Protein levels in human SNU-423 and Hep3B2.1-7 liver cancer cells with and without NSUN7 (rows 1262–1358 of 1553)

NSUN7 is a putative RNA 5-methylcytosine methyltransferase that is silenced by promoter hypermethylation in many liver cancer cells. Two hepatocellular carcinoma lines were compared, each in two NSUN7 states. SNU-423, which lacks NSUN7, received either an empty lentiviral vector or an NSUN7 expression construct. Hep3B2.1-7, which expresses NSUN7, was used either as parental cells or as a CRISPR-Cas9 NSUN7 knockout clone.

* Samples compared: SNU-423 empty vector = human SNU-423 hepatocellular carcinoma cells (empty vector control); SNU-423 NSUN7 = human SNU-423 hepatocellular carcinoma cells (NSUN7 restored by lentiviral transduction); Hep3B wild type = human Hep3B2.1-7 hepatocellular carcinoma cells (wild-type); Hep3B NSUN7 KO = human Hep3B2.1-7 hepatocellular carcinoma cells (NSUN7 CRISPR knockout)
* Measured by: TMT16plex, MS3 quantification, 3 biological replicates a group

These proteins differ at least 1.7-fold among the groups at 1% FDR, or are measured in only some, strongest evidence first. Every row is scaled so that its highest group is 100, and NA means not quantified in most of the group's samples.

| gene | protein name | SNU-423 empty vector | SNU-423 NSUN7 | Hep3B wild type | Hep3B NSUN7 KO |
| --- | --- | --- | --- | --- | --- |
| NPEPL1 | Probable aminopeptidase NPEPL1 | 62 | 53 | 100 | 100 |
| SWAP70 | Switch-associated protein 70 | 100 | 90 | 58 | 54 |
| EVL | Ena/VASP-like protein | 54 | 43 | 79 | 100 |
| NUMBL | Numb-like protein | 100 | 89 | 56 | 49 |
| LTA4H | Leukotriene A-4 hydrolase | 85 | 100 | 52 | 51 |
| SELENOO | Protein adenylyltransferase SelO, mitochondrial | 100 | 95 | 56 | 48 |
| NHERF1 | Na(+)/H(+) exchange regulatory cofactor NHE-RF1 | 62 | 56 | 96 | 100 |
| GINS2 | DNA replication complex GINS protein PSF2 | 64 | 100 | 49 | 47 |
| L2HGDH | L-2-hydroxyglutarate dehydrogenase, mitochondrial | 52 | 62 | 99 | 100 |
| WNK1 | Serine/threonine-protein kinase WNK1 | 57 | 58 | 100 | 100 |
| LPXN | Leupaxin | 100 | 83 | 51 | 50 |
| DSG2 | Desmoglein-2 | 50 | 59 | 100 | 85 |
| CENPB | Major centromere autoantigen B | 50 | 58 | 88 | 100 |
| MTAP | S-methyl-5'-thioadenosine phosphorylase | 100 | 85 | 59 | 53 |
| VBP1 | Prefoldin subunit 3 | 100 | 80 | 53 | 51 |
| ANKRD13A | Ankyrin repeat domain-containing protein 13A | 100 | 94 | 56 | 47 |
| APP | Amyloid-beta precursor protein | 51 | 57 | 100 | 83 |
| KIF20B | Kinesin-like protein KIF20B | 93 | 100 | 53 | 52 |
| FTSJ1 | tRNA (cytidine(32)/guanosine(34)-2'-O)-methyltransferase | 100 | 94 | 60 | 56 |
| CIT | Citron Rho-interacting kinase | 97 | 100 | 58 | 47 |
| NAGPA | N-acetylglucosamine-1-phosphodiester alpha-N-acetylglucosaminidase | 50 | 62 | 100 | 99 |
| CHUK | Inhibitor of nuclear factor kappa-B kinase subunit alpha | 100 | 79 | 49 | 55 |
| ABHD13 | Protein ABHD13 | 52 | 46 | 100 | 82 |
| BDH2 | Dehydrogenase/reductase SDR family member 6 | 57 | 46 | 100 | 96 |
| GLT8D1 | Glycosyltransferase 8 domain-containing protein 1 | 95 | 100 | 55 | 53 |
| TRUB2 | Pseudouridylate synthase TRUB2, mitochondrial | 52 | 56 | 84 | 100 |
| MCCC2 | Methylcrotonoyl-CoA carboxylase beta chain, mitochondrial | 50 | 54 | 88 | 100 |
| NEK7 | Serine/threonine-protein kinase Nek7 | 99 | 100 | 57 | 57 |
| SPTLC2 | Serine palmitoyltransferase 2 | 75 | 100 | 51 | 51 |
| CALD1 | Caldesmon | 100 | 79 | 49 | 65 |
| TALDO1 | Transaldolase | 100 | 87 | 55 | 58 |
| FTCD | Formimidoyltransferase-cyclodeaminase | 59 | 42 | 72 | 100 |
| UNG | Uracil-DNA glycosylase | 51 | 48 | 94 | 100 |
| ITCH | E3 ubiquitin-protein ligase Itchy homolog | 95 | 100 | 56 | 63 |
| RNPS1 | RNA-binding protein with serine-rich domain 1 | 57 | 53 | 96 | 100 |
| CEPT1 | Choline/ethanolaminephosphotransferase 1 | 59 | 53 | 96 | 100 |
| TASOR | Protein TASOR | 100 | 68 | 50 | 45 |
| BCKDHB | 2-oxoisovalerate dehydrogenase subunit beta, mitochondrial | 43 | 46 | 91 | 100 |
| TIMM8A | Mitochondrial import inner membrane translocase subunit Tim8 A | 99 | 100 | 72 | 51 |
| LDAH | Lipid droplet-associated hydrolase | 49 | 51 | 100 | 93 |
| PPP2R2D | Serine/threonine-protein phosphatase 2A 55 kDa regulatory subunit B delta isoform | 100 | 86 | 49 | 52 |
| FKBP15 | FK506-binding protein 15 | 93 | 100 | 57 | 57 |
| TMEM132A | Transmembrane protein 132A | 77 | 100 | 56 | 53 |
| CCDC137 | Coiled-coil domain-containing protein 137 | 89 | 100 | 50 | 92 |
| ATAD2 | ATPase family AAA domain-containing protein 2 | 68 | 55 | 100 | 99 |
| SLC38A2 | Sodium-coupled neutral amino acid symporter 2 | 49 | 62 | 61 | 100 |
| MPZL2 | Myelin protein zero-like protein 2 | 44 | 61 | 100 | 87 |
| QSOX2 | Sulfhydryl oxidase 2 | 95 | 100 | 59 | 54 |
| PDHX | Pyruvate dehydrogenase protein X component, mitochondrial | 55 | 58 | 100 | 98 |
| LACTB | Serine beta-lactamase-like protein LACTB, mitochondrial | 100 | 95 | 66 | 58 |
| PSMD5 | 26S proteasome non-ATPase regulatory subunit 5 | 100 | 87 | 57 | 58 |
| WEE1 | Wee1-like protein kinase | 62 | 47 | 88 | 100 |
| OPA1 | Dynamin-like GTPase OPA1, mitochondrial | 54 | 56 | 100 | 93 |
| FNBP1 | Formin-binding protein 1 | 97 | 100 | 64 | 52 |
| ZNF24 | Zinc finger protein 24 | 63 | 48 | 100 | 97 |
| KBTBD2 | Kelch repeat and BTB domain-containing protein 2 | 45 | 64 | 100 | 83 |
| GFPT1 | Glutamine--fructose-6-phosphate aminotransferase [isomerizing] 1 | 54 | 64 | 83 | 100 |
| ATG7 | Ubiquitin-like modifier-activating enzyme ATG7 | 92 | 100 | 60 | 57 |
| THEM4 | Acyl-coenzyme A thioesterase THEM4 | 43 | 45 | 100 | 97 |
| NOPCHAP1 | NOP protein chaperone 1 | 100 | 89 | 50 | 51 |
| TRAP1 | Heat shock protein 75 kDa, mitochondrial | 52 | 68 | 87 | 100 |
| ADH5 | Alcohol dehydrogenase class-3 | 49 | 43 | 86 | 100 |
| DHRS11 | Dehydrogenase/reductase SDR family member 11 | 100 | 99 | 48 | 56 |
| CHAC2 | Glutathione-specific gamma-glutamylcyclotransferase 2 | 100 | 94 | 51 | 55 |
| STK10 | Serine/threonine-protein kinase 10 | 100 | 78 | 56 | 53 |
| GIPC1 | PDZ domain-containing protein GIPC1 | 100 | 91 | 66 | 55 |
| ALDH16A1 | Aldehyde dehydrogenase family 16 member A1 | 54 | 62 | 82 | 100 |
| POLD3 | DNA polymerase delta subunit 3 | 100 | 82 | 59 | 50 |
| OARD1 | ADP-ribose glycohydrolase OARD1 | 49 | 55 | 100 | 92 |
| ZC2HC1A | Zinc finger C2HC domain-containing protein 1A | 100 | 95 | 56 | 56 |
| ERAP1 | Endoplasmic reticulum aminopeptidase 1 | 86 | 100 | 56 | 59 |
| CD151 | CD151 antigen | 75 | 100 | 55 | 53 |
| RUFY2 | RUN and FYVE domain-containing protein 2 | 100 | 92 | 52 | 59 |
| PDK1 | [Pyruvate dehydrogenase (acetyl-transferring)] kinase isozyme 1, mitochondrial | 81 | 100 | 62 | 50 |
| NAGK | N-acetyl-D-glucosamine kinase | 87 | 100 | 60 | 52 |
| PHF6 | PHD finger protein 6 | 69 | 100 | 55 | 45 |
| PARP14 | Protein mono-ADP-ribosyltransferase PARP14 | 100 | 88 | 49 | 60 |
| CTSC | Dipeptidyl peptidase 1 | 54 | 56 | 100 | 85 |
| GATAD2B | Transcriptional repressor p66-beta | 61 | 52 | 100 | 86 |
| SCP2 | Sterol carrier protein 2 | 45 | 47 | 94 | 100 |
| IGF2BP3 | Insulin-like growth factor 2 mRNA-binding protein 3 | 50 | 55 | 95 | 100 |
| CIZ1 | Cip1-interacting zinc finger protein | 84 | 100 | 60 | 52 |
| DPF2 | Zinc finger protein ubi-d4 | 56 | 47 | 99 | 100 |
| UNC119B | Protein unc-119 homolog B | 61 | 53 | 100 | 85 |
| CD74 | HLA class II histocompatibility antigen gamma chain | 51 | 49 | 100 | 90 |
| SYAP1 | Synapse-associated protein 1 | 84 | 100 | 49 | 45 |
| LMNA | Prelamin-A/C | 85 | 100 | 53 | 54 |
| TRMT5 | tRNA (guanine(37)-N(1))-methyltransferase | 94 | 100 | 57 | 57 |
| UBP1 | Upstream-binding protein 1 | 90 | 100 | 64 | 56 |
| S100A16 | Protein S100-A16 | 54 | 59 | 100 | 79 |
| PRKACB | cAMP-dependent protein kinase catalytic subunit beta | 98 | 100 | 59 | 54 |
| NR3C1 | Glucocorticoid receptor | 100 | 87 | 54 | 47 |
| IWS1 | Protein IWS1 homolog | 58 | 53 | 97 | 100 |
| SSH3 | Protein phosphatase Slingshot homolog 3 | 62 | 51 | 100 | 88 |
| PCYT2 | Ethanolamine-phosphate cytidylyltransferase | 68 | 55 | 88 | 100 |
| CKS2 | Cyclin-dependent kinases regulatory subunit 2 | 78 | 100 | 56 | 52 |
| NCK1 | SH2/SH3 adapter protein NCK1 | 91 | 100 | 69 | 57 |